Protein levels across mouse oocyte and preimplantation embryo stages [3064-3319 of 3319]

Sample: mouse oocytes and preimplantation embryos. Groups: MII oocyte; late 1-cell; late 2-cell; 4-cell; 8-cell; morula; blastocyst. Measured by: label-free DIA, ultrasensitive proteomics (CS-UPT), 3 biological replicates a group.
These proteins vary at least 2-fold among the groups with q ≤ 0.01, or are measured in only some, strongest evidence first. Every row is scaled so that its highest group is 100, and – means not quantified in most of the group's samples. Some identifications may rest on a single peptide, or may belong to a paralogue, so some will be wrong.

| gene | protein name | MII oocyte | late 1-cell | late 2-cell | 4-cell | 8-cell | morula | blastocyst |
| --- | --- | --- | --- | --- | --- | --- | --- | --- |
| Mprip | Myosin phosphatase Rho-interacting protein | 38 | 78 | 63 | 100 | 87 | 75 | 92 |
| Dnajb14 | DnaJ homolog subfamily B member 14 | – | – | 64 | 100 | 89 | 90 | 39 |
| Zcchc10 | Zinc finger CCHC domain-containing protein 10 | 54 | – | 42 | 45 | 59 | 36 | 100 |
| Pals1 | Protein PALS1 | 78 | 92 | 100 | 95 | 84 | 49 | 81 |
| Fbxo9 | F-box only protein 9 | 88 | 100 | 95 | 77 | 56 | 46 | 43 |
| Pih1d1 | PIH1 domain-containing protein 1 | 83 | 94 | 59 | 50 | 46 | 83 | 100 |
| Mtrr | Methionine synthase reductase | – | – | – | – | 48 | 57 | 100 |
| Kcmf1 | E3 ubiquitin-protein ligase KCMF1 | 66 | 100 | 94 | 85 | 67 | 76 | 46 |
| Exosc9 | Exosome complex component RRP45 | 47 | 60 | 53 | 59 | 42 | 100 | 97 |
| Tusc2 | Tumor suppressor candidate 2 | 66 | 100 | 92 | 74 | 73 | 35 | 37 |
| Bsdc1 | BSD domain-containing protein 1 | 100 | 89 | 89 | 91 | 60 | 44 | 49 |
| Snx30 | Sorting nexin-30 | – | – | – | – | 41 | 46 | 100 |
| Mif | Macrophage migration inhibitory factor | 100 | 80 | 99 | 87 | 72 | 62 | 42 |
| Btbd1 | BTB/POZ domain-containing protein 1 | 37 | 13 | 100 | – | 34 | – | 79 |
| Atp5mk | ATP synthase F(0) complex subunit k, mitochondrial | 68 | 33 | 59 | 57 | 73 | 58 | 100 |
| Anapc1 | Anaphase-promoting complex subunit 1 | 46 | 65 | 48 | 56 | 53 | 39 | 100 |
| Hagh | Hydroxyacylglutathione hydrolase, mitochondrial | 74 | 77 | 95 | 100 | 86 | 73 | 47 |
| Herpud2 | Homocysteine-responsive endoplasmic reticulum-resident ubiquitin-like domain member 2 protein | 85 | 100 | 84 | 69 | 35 | – | 56 |
| Agpat1 | 1-acyl-sn-glycerol-3-phosphate acyltransferase alpha | 89 | 100 | 73 | 76 | 45 | 39 | 59 |
| H2bc1 | Histone H2B type 1-A | 47 | 44 | 50 | 49 | 71 | 71 | 100 |
| Zfpl1 | Zinc finger protein-like 1 | 86 | 85 | 100 | 87 | 93 | 87 | 49 |
| Znf316 | Zinc finger protein 316 | 100 | 38 | – | – | – | – | – |
| Dbil5 | Diazepam-binding inhibitor-like 5 | 36 | 59 | 94 | 92 | 96 | 100 | 64 |
| Rpn2 | Dolichyl-diphosphooligosaccharide--protein glycosyltransferase subunit 2 | 100 | 73 | 75 | 73 | 51 | 44 | 63 |
| Hspa12a | Heat shock 70 kDa protein 12A | 83 | 76 | 93 | 100 | 62 | 57 | 36 |
| Exoc7 | Exocyst complex component 7 | 53 | 86 | 43 | 63 | 51 | 38 | 100 |
| Kbtbd4 | Kelch repeat and BTB domain-containing protein 4 | 94 | 94 | 100 | 92 | 70 | 78 | 38 |
| Ubr1 | E3 ubiquitin-protein ligase UBR1 | 71 | 100 | 68 | – | – | 39 | 42 |
| Rpp38 | Ribonuclease P protein subunit p38 | – | – | – | – | – | 41 | 100 |
| Mrpl53 | Large ribosomal subunit protein mL53 | 39 | 43 | 37 | 40 | 42 | 54 | 100 |
| Stk3 | Serine/threonine-protein kinase 3 | 76 | 83 | 100 | 95 | 70 | 45 | 59 |
| Orc2 | Origin recognition complex subunit 2 | 71 | 68 | 61 | 43 | 58 | 56 | 100 |
| Tjap1 | Tight junction-associated protein 1 | 80 | 100 | 79 | 87 | 53 | 43 | 58 |
| Polr2k | DNA-directed RNA polymerases I, II, and III subunit RPABC4 | – | 10 | 23 | 12 | 19 | 35 | 100 |
| Ctc1 | CST complex subunit CTC1 | 46 | 38 | 38 | 48 | 34 | 42 | 100 |
| Fem1b | Protein fem-1 homolog B | 41 | 56 | 49 | 55 | 55 | 70 | 100 |
| Topbp1 | DNA topoisomerase 2-binding protein 1 | 81 | 45 | – | 32 | 59 | 42 | 100 |
| Wdr45b | WD repeat domain phosphoinositide-interacting protein 3 | 45 | 90 | 47 | 53 | 85 | 100 | 74 |
| Disc1 | Disrupted in schizophrenia 1 homolog | 59 | 100 | 56 | 44 | 34 | – | – |
| Timm8a1 | Mitochondrial import inner membrane translocase subunit Tim8 A | – | – | – | – | – | 100 | 39 |
| Fastkd5 | FAST kinase domain-containing protein 5, mitochondrial | 97 | 53 | 42 | 44 | 69 | 54 | 100 |
| Glyr1 | Cytokine-like nuclear factor N-PAC | 39 | 51 | 53 | 45 | 50 | 52 | 100 |
| Pygl | Glycogen phosphorylase, liver form | 71 | 100 | 83 | 59 | 77 | 43 | 88 |
| Ubl7 | Ubiquitin-like protein 7 | 77 | 61 | 90 | 66 | 75 | 41 | 100 |
| Akap7 | A-kinase anchor protein 7 isoform gamma | 85 | 100 | 89 | 79 | 83 | 59 | 49 |
| Ppp4r2 | Serine/threonine-protein phosphatase 4 regulatory subunit 2 | 88 | 49 | 42 | 47 | 42 | 69 | 100 |
| Fam117a | Protein FAM117A | 100 | 81 | 45 | – | – | – | – |
| Tmem59 | Transmembrane protein 59 | 62 | 60 | 56 | 74 | 38 | 58 | 100 |
| Prorsd1 | Prolyl-tRNA synthetase associated domain-containing protein 1 | 42 | 46 | 41 | 57 | 59 | 83 | 100 |
| Shc1 | SHC-transforming protein 1 | 47 | 72 | 74 | 57 | 39 | 33 | 100 |
| Dync1li2 | Cytoplasmic dynein 1 light intermediate chain 2 | 36 | 53 | 51 | 56 | 61 | 61 | 100 |
| N4bp1 | NEDD4-binding protein 1 | 71 | 100 | 62 | 47 | 51 | 56 | 83 |
| Zc3hav1 | Zinc finger CCCH-type antiviral protein 1 | 54 | 40 | 25 | 98 | – | 100 | 70 |
| Gnai3 | Guanine nucleotide-binding protein G(i) subunit alpha-3 | 100 | 66 | 71 | 78 | 71 | 42 | 53 |
| Vps18 | Vacuolar protein sorting-associated protein 18 homolog | 39 | 37 | 52 | 56 | 47 | 60 | 100 |
| Hbs1l | HBS1-like protein | 100 | 70 | 64 | 64 | 64 | 57 | 50 |
| Cep44 | Centrosomal protein of 44 kDa | 100 | 67 | – | – | – | – | 38 |
| Ccdc88b | Coiled-coil domain-containing protein 88B | 77 | 100 | 41 | 24 | 42 | 63 | – |
| Znf394 | Zinc finger protein 394 | 100 | 35 | – | – | – | – | – |
| Mrpl37 | Large ribosomal subunit protein mL37 | 34 | 36 | 38 | 36 | 42 | 46 | 100 |
| Ube2e3/Ube2e2 | Ubiquitin-conjugating enzyme E2 E3 | 63 | 45 | 54 | 86 | 100 | 95 | 75 |
| Tango2 | Transport and Golgi organization 2 homolog | 77 | 92 | 100 | 93 | 67 | 89 | 44 |
| Polr3b | DNA-directed RNA polymerase III subunit RPC2 | – | – | – | – | 47 | 52 | 100 |
| Mmaa | Methylmalonic aciduria type A homolog, mitochondrial | 100 | 99 | 96 | 86 | 35 | 77 | 42 |
| Bcl2l14 | Apoptosis facilitator Bcl-2-like protein 14 | – | 19 | 47 | 24 | 67 | 94 | 100 |
| Cep164 | Centrosomal protein of 164 kDa | 100 | 83 | 72 | 68 | 60 | 34 | 63 |
| Utp11 | Probable U3 small nucleolar RNA-associated protein 11 | – | – | – | – | 37 | 54 | 100 |
| Zranb2 | Zinc finger Ran-binding domain-containing protein 2 | 54 | 49 | 53 | 43 | 54 | 76 | 100 |
| Prxl2b | Prostamide/prostaglandin F synthase | 41 | 46 | 51 | 47 | 61 | 44 | 100 |
| Cd9 | CD9 antigen | 100 | 54 | 47 | 64 | 55 | 36 | 40 |
| Mcoln1 | Mucolipin-1 | – | 36 | 81 | 70 | 61 | 69 | 100 |
| Ap3s2 | AP-3 complex subunit sigma-2 | – | – | – | – | 34 | – | 100 |
| Exosc7 | Exosome complex exonuclease RRP42 | 58 | 56 | 51 | 50 | 36 | 75 | 100 |
| Nup160 | Nuclear pore complex protein Nup160 | 53 | 42 | 49 | 51 | 79 | 62 | 100 |
| Strada | STE20-related kinase adapter protein alpha | – | – | – | – | – | 42 | 100 |
| Vps16 | Vacuolar protein sorting-associated protein 16 homolog | 48 | 53 | 46 | 55 | 62 | 85 | 100 |
| Cyb5r1 | NADH-cytochrome b5 reductase 1 | 43 | 64 | 48 | 47 | 57 | 75 | 100 |
| Hdac2 | Histone deacetylase 2 | 68 | 71 | 47 | 40 | 49 | 57 | 100 |
| Orc4 | Origin recognition complex subunit 4 | 81 | 71 | 42 | – | 50 | 37 | 100 |
| Wwox | WW domain-containing oxidoreductase | 96 | 100 | 88 | 99 | 70 | 42 | 41 |
| Tmem230 | Transmembrane protein 230 | 80 | 91 | 97 | 100 | 42 | 55 | 41 |
| Smug1 | Single-strand selective monofunctional uracil DNA glycosylase | 100 | 93 | 84 | 78 | 58 | 49 | 45 |
| Zbtb7b | Zinc finger and BTB domain-containing protein 7B | 40 | – | – | – | – | 80 | 100 |
| Yipf1 | Protein YIPF1 | 35 | 60 | 66 | 100 | 47 | 75 | – |
| Mitd1 | MIT domain-containing protein 1 | 59 | 93 | 87 | 100 | 55 | 74 | 41 |
| Abcc1 | Multidrug resistance-associated protein 1 | 92 | 82 | 89 | 96 | 100 | 68 | 49 |
| Tnip1 | TNFAIP3-interacting protein 1 | 52 | 54 | 47 | 80 | 71 | 100 | 60 |
| Daam1 | Disheveled-associated activator of morphogenesis 1 | 68 | 100 | 65 | 37 | – | 62 | 70 |
| Atg3 | Ubiquitin-like-conjugating enzyme ATG3 | 54 | 74 | 62 | 87 | 88 | 100 | 50 |
| St7 | Suppressor of tumorigenicity 7 protein | 100 | 79 | 60 | 44 | – | – | – |
| Atg4b | Cysteine protease ATG4B | 49 | 37 | 43 | 41 | 43 | 50 | 100 |
| Caskin1 | Caskin-1 | – | – | – | – | 38 | 53 | 100 |
| Nudt8 | Mitochondrial coenzyme A diphosphatase NUDT8 | 69 | 78 | 100 | 82 | 44 | 62 | 59 |
| Dcaf7 | DDB1- and CUL4-associated factor 7 | 73 | 100 | 60 | 50 | 59 | 56 | 82 |
| Txn2 | Thioredoxin, mitochondrial | 64 | 100 | 75 | 67 | 41 | 57 | 36 |
| Naa38 | N-alpha-acetyltransferase 38, NatC auxiliary subunit | 90 | 85 | 99 | 100 | 70 | 49 | 46 |
| Pfdn1 | Prefoldin subunit 1 | 100 | 72 | 93 | 71 | 64 | 65 | 38 |
| Cops6 | COP9 signalosome complex subunit 6 | 96 | 65 | 82 | 99 | 100 | 87 | 46 |
| Arhgap21 | Rho GTPase-activating protein 21 | 53 | 82 | 100 | 71 | 51 | 42 | 61 |
| Plod1 | Procollagen-lysine,2-oxoglutarate 5-dioxygenase 1 | – | – | – | – | 48 | 44 | 100 |
| Exoc5 | Exocyst complex component 5 | 100 | 37 | 75 | 92 | 81 | 62 | 37 |
| Gpkow | G-patch domain and KOW motifs-containing protein | – | – | – | 41 | 80 | 73 | 100 |
| Anks1a | Ankyrin repeat and SAM domain-containing protein 1A | 56 | 75 | 100 | 80 | 76 | 58 | 46 |
| Gphn | Gephyrin | 76 | 83 | 93 | 100 | 85 | 61 | 49 |
| Lamtor2 | Ragulator complex protein LAMTOR2 | 64 | 66 | 100 | 82 | 81 | 69 | 45 |
| Kdm5b | Lysine-specific demethylase 5B | – | – | 44 | 39 | 62 | 54 | 100 |
| Retreg2 | Reticulophagy regulator 2 | 100 | 81 | 93 | 77 | 53 | 61 | 38 |
| Pom121 | Nuclear envelope pore membrane protein POM 121 | 47 | 53 | 57 | 56 | 75 | 76 | 100 |
| Med29 | Mediator of RNA polymerase II transcription subunit 29 | 100 | 83 | 90 | 76 | – | 45 | – |
| Atp8a2 | Phospholipid-transporting ATPase IB | 100 | 71 | 38 | – | – | – | – |
| Pcyox1l | Prenylcysteine oxidase 1-like | 100 | 88 | 92 | 88 | 79 | 51 | 48 |
| Fbxo33 | F-box only protein 33 | 84 | 37 | – | 100 | 100 | 89 | – |
| Epn1 | Epsin-1 | 80 | 78 | 61 | 48 | 54 | 41 | 100 |
| Dock7 | Dedicator of cytokinesis protein 7 | 92 | 100 | 91 | 90 | 94 | 65 | 48 |
| Zgpat | Zinc finger CCCH-type with G patch domain-containing protein | – | – | – | – | 41 | – | 100 |
| Pgk2 | Phosphoglycerate kinase 2 | 69 | 74 | 85 | 90 | 94 | 100 | 49 |
| Mcee | Methylmalonyl-CoA epimerase, mitochondrial | 77 | 79 | 100 | 86 | 79 | 65 | 45 |
| Spag5 | Sperm-associated antigen 5 | 67 | 39 | 37 | 100 | – | – | – |
| Epg5 | Ectopic P granules protein 5 homolog | 100 | 87 | 92 | 85 | 77 | 48 | 45 |
| Kdm2a | Lysine-specific demethylase 2A | 82 | 37 | 56 | 39 | 100 | 59 | 86 |
| Tdrd12 | Putative ATP-dependent RNA helicase TDRD12 | 100 | 43 | – | – | – | – | – |
| Lgals8 | Galectin-8 | – | – | – | – | 58 | 90 | 100 |
| Optn | Optineurin | 90 | 100 | 70 | 82 | 59 | 46 | 49 |
| Fchsd1 | F-BAR and double SH3 domains protein 1 | 100 | 95 | 94 | 73 | 99 | 60 | 43 |
| Tex19.2 | Testis-expressed protein 19.2 | 100 | 97 | 81 | 63 | 62 | 54 | 46 |
| Hmga1 | High mobility group protein HMG-I/HMG-Y | 46 | 63 | 62 | 69 | 58 | 57 | 100 |
| Itga2 | Integrin alpha-2 | 83 | 78 | 74 | 100 | 95 | 75 | 37 |
| Zc3h4 | Zinc finger CCCH domain-containing protein 4 | 42 | 55 | 59 | 58 | 59 | 58 | 100 |
| Msantd2 | Myb/SANT-like DNA-binding domain-containing protein 2 | – | – | – | – | 71 | 40 | 100 |
| Q9CYI0 | Protein Njmu-R1 | 100 | 87 | 92 | 76 | 98 | 66 | 41 |
| Chchd2 | Coiled-coil-helix-coiled-coil-helix domain-containing protein 2 | 100 | 62 | 47 | 39 | 47 | 41 | 38 |
| Chd1 | Chromodomain-helicase-DNA-binding protein 1 | – | – | 45 | 51 | 80 | 97 | 100 |
| Pdcd2 | Programmed cell death protein 2 | 44 | 77 | 48 | 58 | 53 | 88 | 100 |
| Gng12 | Guanine nucleotide-binding protein G(I)/G(S)/G(O) subunit gamma-12 | 100 | 72 | 78 | 71 | 63 | 52 | 38 |
| Dnmt3l | DNA (cytosine-5)-methyltransferase 3-like | 100 | 79 | – | – | – | – | 49 |
| Efr3a | Protein EFR3 homolog A | – | – | – | – | 38 | – | 100 |
| Arfgef2 | Brefeldin A-inhibited guanine nucleotide-exchange protein 2 | 74 | 83 | 72 | 62 | 83 | 44 | 100 |
| Ciao3 | Cytosolic iron-sulfur assembly component 3 | 42 | – | 43 | 84 | 95 | 87 | 100 |
| Sgf29 | SAGA-associated factor 29 | 70 | 90 | 100 | 91 | 70 | 68 | 47 |
| Gprc5a | Retinoic acid-induced protein 3 | – | – | – | – | 41 | 59 | 100 |
| Phf8 | Histone lysine demethylase PHF8 | 61 | 70 | 78 | 55 | 38 | 49 | 100 |
| Znf598 | E3 ubiquitin-protein ligase ZNF598 | 51 | 71 | 54 | 45 | 49 | 74 | 100 |
| Vps35l | VPS35 endosomal protein-sorting factor-like | 40 | 53 | 57 | 53 | 53 | 55 | 100 |
| Brat1 | Integrator complex assembly factor BRAT1 | 47 | 60 | 73 | 100 | 85 | 65 | 98 |
| Xylb | Xylulose kinase | 49 | 57 | 71 | 96 | 100 | 99 | 93 |
| Akap10 | A-kinase anchor protein 10, mitochondrial | 70 | 77 | 100 | 83 | 58 | 55 | 50 |
| Npc2 | NPC intracellular cholesterol transporter 2 | 40 | – | – | – | 42 | 49 | 100 |
| Ypel2/Ypel1 | Protein yippee-like 2 | – | – | 100 | 49 | 29 | 49 | 36 |
| Mrpl27 | Large ribosomal subunit protein bL27m | 63 | 71 | 70 | 55 | 67 | 48 | 100 |
| Sap130 | Histone deacetylase complex subunit SAP130 | – | – | – | – | – | 46 | 100 |
| Pkmyt1 | Membrane-associated tyrosine- and threonine-specific cdc2-inhibitory kinase | 100 | 78 | 46 | 47 | – | – | – |
| Rad23b | UV excision repair protein RAD23 homolog B | 86 | 69 | 82 | 100 | 73 | 72 | 48 |
| Mex3c | RNA-binding E3 ubiquitin-protein ligase MEX3C | – | – | – | – | 50 | 89 | 100 |
| Nagk | N-acetyl-D-glucosamine kinase | 59 | 67 | 48 | 72 | 54 | 53 | 100 |
| Wasf1 | Actin-binding protein WASF1 | 60 | 100 | 81 | 51 | 73 | 59 | 43 |
| Prkdc | DNA-dependent protein kinase catalytic subunit | 100 | 83 | 72 | 68 | 73 | 47 | 52 |
| Tmem192 | Transmembrane protein 192 | – | – | – | – | 43 | – | 100 |
| Pole2 | DNA polymerase epsilon subunit 2 | 100 | 49 | 74 | – | 73 | 47 | 87 |
| Cers2 | Ceramide synthase 2 | 48 | 71 | 53 | 58 | 56 | 83 | 100 |
| Rbm5 | RNA-binding protein 5 | – | – | 43 | 52 | 62 | 51 | 100 |
| Ints11 | Integrator complex subunit 11 | – | – | – | – | – | 49 | 100 |
| Yipf4 | Protein YIPF4 | – | 100 | 38 | 94 | 63 | 86 | 41 |
| Osbpl6 | Oxysterol-binding protein-related protein 6 | – | – | – | – | 43 | 83 | 100 |
| Arhgef39 | Rho guanine nucleotide exchange factor 39 | 100 | 75 | 54 | 52 | 58 | 52 | 50 |
| Znf568 | Zinc finger protein 568 | – | – | – | – | 48 | 50 | 100 |
| Rrp1 | Ribosomal RNA processing protein 1 homolog A | – | – | 26 | 27 | 58 | 74 | 100 |
| Lhfpl2 | LHFPL tetraspan subfamily member 2 protein | 99 | 80 | 100 | 93 | 83 | 58 | 48 |
| Rspo2 | R-spondin-2 | 100 | 78 | 56 | 47 | – | – | – |
| Lima1 | LIM domain and actin-binding protein 1 | – | – | – | 32 | 39 | 29 | 100 |
| Pole | DNA polymerase epsilon catalytic subunit A | 79 | 83 | 73 | 46 | 54 | 76 | 100 |
| Armc6 | Armadillo repeat-containing protein 6 | 62 | 49 | 69 | 83 | 73 | 67 | 100 |
| Reep4 | Receptor expression-enhancing protein 4 | 81 | 100 | 90 | 86 | 63 | 47 | 79 |
| Pam16 | Mitochondrial import inner membrane translocase subunit TIM16 | 100 | 73 | 83 | 43 | 57 | 67 | 72 |
| Saal1 | Protein SAAL1 | 66 | 63 | 52 | 42 | 50 | 46 | 100 |
| Tubb4a | Tubulin beta-4A chain | 69 | 99 | 86 | 100 | 84 | 78 | 44 |
| Ccdc59 | Thyroid transcription factor 1-associated protein 26 | – | – | – | – | 44 | 71 | 100 |
| Nol7 | U3 small nucleolar RNA-associated protein NOL7 | – | – | – | – | 50 | 55 | 100 |
| Srd5a3 | Polyprenal reductase | 58 | 100 | 46 | – | – | – | – |
| Plch1 | 1-phosphatidylinositol 4,5-bisphosphate phosphodiesterase eta-1 | 74 | 100 | 90 | 90 | – | 46 | – |
| Hps5 | BLOC-2 complex member HPS5 | 80 | 100 | 92 | 74 | 63 | 61 | 46 |
| Tdh | L-threonine 3-dehydrogenase, mitochondrial | 57 | 61 | 49 | 52 | 53 | 90 | 100 |
| Dph1 | 2-(3-amino-3-carboxypropyl)histidine synthase subunit 1 | – | – | – | – | 45 | 100 | 46 |
| Spc24 | Kinetochore protein Spc24 | 100 | 83 | 75 | 61 | 70 | 49 | 78 |
| Med12 | Mediator of RNA polymerase II transcription subunit 12 | – | – | – | – | 47 | 96 | 100 |
| Commd5 | COMM domain-containing protein 5 | – | – | – | – | 45 | – | 100 |
| Hykk | Hydroxylysine kinase | 96 | 85 | 100 | 82 | 70 | 59 | 45 |
| Mapre3 | Microtubule-associated protein RP/EB family member 3 | 62 | 100 | 84 | 67 | 53 | 46 | 98 |
| Nr2c1 | Nuclear receptor subfamily 2 group C member 1 | 73 | 49 | 75 | 78 | 69 | 81 | 100 |
| Gpr107 | Protein GPR107 | 76 | 73 | 100 | 66 | 45 | 44 | 80 |
| Lgalsl | Galectin-related protein | 97 | 72 | 79 | 70 | 100 | 60 | 45 |
| Slc25a12 | Electrogenic aspartate/glutamate antiporter SLC25A12, mitochondrial | – | – | – | – | 46 | 66 | 100 |
| Fam118b | Protein FAM118B | 95 | 100 | 72 | 47 | 59 | 52 | 73 |
| Rraga | Ras-related GTP-binding protein A | 100 | 72 | 81 | 88 | 83 | 72 | 49 |
| Sec61b | Protein transport protein Sec61 subunit beta | 100 | 61 | 88 | 64 | 45 | 46 | 50 |
| Echdc3 | Enoyl-CoA hydratase domain-containing protein 3, mitochondrial | 59 | 82 | 75 | 98 | 88 | 100 | 49 |
| Rnf214 | RING finger protein 214 | 91 | 100 | 96 | 80 | 65 | 62 | 49 |
| Slc16a6 | Monocarboxylate transporter 7 | – | – | 47 | 82 | 100 | 95 | 65 |
| Rap2b | Ras-related protein Rap-2b | 45 | 50 | 44 | 45 | 53 | 60 | 100 |
| H2bc12 | Histone H2B type 1-K | – | – | 44 | – | 62 | 65 | 100 |
| Ppp2cb | Serine/threonine-protein phosphatase 2A catalytic subunit beta isoform | 67 | 79 | 74 | 100 | 76 | 58 | 46 |
| Eml4 | Echinoderm microtubule-associated protein-like 4 | 72 | 98 | 100 | 78 | 92 | 45 | 77 |
| Rhbdf2 | Inactive rhomboid protein 2 | 92 | 96 | 100 | 100 | 69 | 56 | 45 |
| Ndufa4 | Cytochrome c oxidase subunit NDUFA4 | 100 | 46 | 67 | 63 | 62 | 56 | 46 |
| Dctd | Deoxycytidylate deaminase | 50 | 66 | 85 | 60 | 94 | 100 | 75 |
| Wdr4 | tRNA (guanine-N(7)-)-methyltransferase non-catalytic subunit WDR4 | – | – | – | – | 47 | 55 | 100 |
| Dppa4 | Developmental pluripotency-associated protein 4 | – | – | 50 | 38 | 54 | 70 | 100 |
| Gtf2a1 | Transcription initiation factor IIA subunit 1 | 84 | 83 | 100 | 88 | 65 | 48 | 64 |
| Tprg1l | Tumor protein p63-regulated gene 1-like protein | 52 | 73 | 71 | 92 | 100 | 68 | 48 |
| Pgam2 | Phosphoglycerate mutase 2 | – | 44 | 46 | – | 53 | – | 100 |
| Ap1s2 | AP-1 complex subunit sigma-2 | – | – | – | – | 100 | – | 47 |
| Cwc27 | Spliceosome-associated protein CWC27 homolog | 67 | 73 | 61 | 47 | 59 | 60 | 100 |
| Vcpkmt | Protein N-lysine methyltransferase METTL21D | 87 | 92 | 94 | 92 | 100 | 83 | 46 |
| Ddx10 | Probable ATP-dependent RNA helicase DDX10 | 63 | 90 | 49 | 52 | 96 | 69 | 100 |
| Ptp4a2 | Protein tyrosine phosphatase type IVA 2 | 100 | 78 | 71 | 71 | 47 | 87 | 52 |
| Fbxl19 | F-box/LRR-repeat protein 19 | 62 | 79 | 95 | 65 | 81 | 50 | 100 |
| Slc25a25 | Mitochondrial adenyl nucleotide antiporter SLC25A25 | 100 | 47 | 81 | 92 | 96 | 89 | 95 |
| Jagn1 | Protein jagunal homolog 1 | 95 | 74 | 91 | 87 | 70 | 50 | 100 |
| Rab17 | Ras-related protein Rab-17 | 99 | 89 | 100 | 73 | 78 | – | 47 |
| Denr | Density-regulated protein | 66 | 67 | 66 | 85 | 48 | 100 | 52 |
| Shkbp1 | SH3KBP1-binding protein 1 | 100 | – | – | – | – | – | 48 |
| Hmmr | Hyaluronan mediated motility receptor | – | – | 46 | – | 47 | 98 | 100 |
| Cisd2 | CDGSH iron-sulfur domain-containing protein 2 | 92 | 81 | 95 | 86 | 89 | 48 | 100 |
| Mpdu1 | Mannose-P-dolichol utilization defect 1 protein | 35 | 70 | – | 39 | 52 | 45 | 100 |
| Nop53 | Ribosome biogenesis protein NOP53 | – | 30 | – | 55 | 50 | 75 | 100 |
| Cggbp1 | CGG triplet repeat-binding protein 1 | – | – | 65 | 52 | 46 | 98 | 100 |
| Tubgcp2 | Gamma-tubulin complex component 2 | 75 | 72 | 62 | 48 | 75 | 57 | 100 |
| Abcd3 | ATP-binding cassette sub-family D member 3 | 100 | 82 | 80 | 76 | 89 | 77 | 48 |
| Ndufa11 | NADH dehydrogenase [ubiquinone] 1 alpha subcomplex subunit 11 | 77 | 100 | 89 | 63 | 50 | 63 | 54 |
| Stim1 | Stromal interaction molecule 1 | 77 | 85 | 100 | 98 | 76 | 70 | 50 |
| Tgoln1/Tgoln2 | Trans-Golgi network integral membrane protein 1 | 89 | 66 | 100 | 100 | 63 | – | 50 |
| Il17ra | Interleukin-17 receptor A | 100 | 36 | 33 | – | 54 | – | 55 |
| Dennd10 | DENN domain-containing protein 10 | 43 | – | – | – | 86 | 54 | 100 |
| Zdhhc7 | Palmitoyltransferase ZDHHC7 | – | – | – | 70 | 91 | 100 | – |
| Rimklb | Beta-citrylglutamate synthase B | 52 | 77 | 100 | 63 | 78 | 45 | – |
| Pank3 | Pantothenate kinase 3 | – | 38 | 40 | 92 | 46 | 100 | 55 |
| Ctsl | Procathepsin L | – | – | 70 | 98 | 100 | 68 | 83 |
| Teddm1a | Transmembrane epididymal protein 1A | 37 | 100 | 35 | 89 | – | 79 | – |
| Ctsc | Dipeptidyl peptidase 1 | – | – | 46 | 74 | 98 | 100 | 88 |
| Cpa4 | Carboxypeptidase A4 | 52 | 42 | 30 | 100 | 27 | 36 | – |
| Ing5 | Inhibitor of growth protein 5 | – | – | – | – | – | 61 | 100 |
| Q80WR5 | UPF0688 protein C1orf174 homolog | – | – | – | – | – | 61 | 100 |
| Traf4 | TNF receptor-associated factor 4 | 64 | 65 | 78 | 71 | – | 100 | – |
| Mrps14 | Small ribosomal subunit protein uS14m | – | – | – | – | 95 | 61 | 100 |
| R3hcc1 | R3H and coiled-coil domain-containing protein 1 | – | – | – | – | – | 83 | 100 |
| Srcin1 | SRC kinase signaling inhibitor 1 | – | – | 100 | – | – | 76 | – |
| Hmgn1 | Non-histone chromosomal protein HMG-14 | – | – | – | – | – | – | 100 |
| Dap | Death-associated protein 1 | – | – | – | – | – | – | 100 |
| Dok1 | Docking protein 1 | – | – | – | – | – | – | 100 |
| Cgnl1 | Cingulin-like protein 1 | – | – | – | – | – | – | 100 |
| Top2b | DNA topoisomerase 2-beta | – | – | – | – | – | – | 100 |
| Ggt1 | Glutathione hydrolase 1 proenzyme | – | – | – | – | – | – | 100 |
| Nacc1 | Nucleus accumbens-associated protein 1 | – | – | – | – | – | – | 100 |
| Neu1 | Sialidase-1 | – | – | – | – | – | – | 100 |
| Pros1 | Vitamin K-dependent protein S | – | – | – | – | – | – | 100 |
| Slc44a4 | Choline transporter-like protein 4 | – | – | – | – | – | – | 100 |
| Itga5 | Integrin alpha-5 | – | – | – | – | – | – | 100 |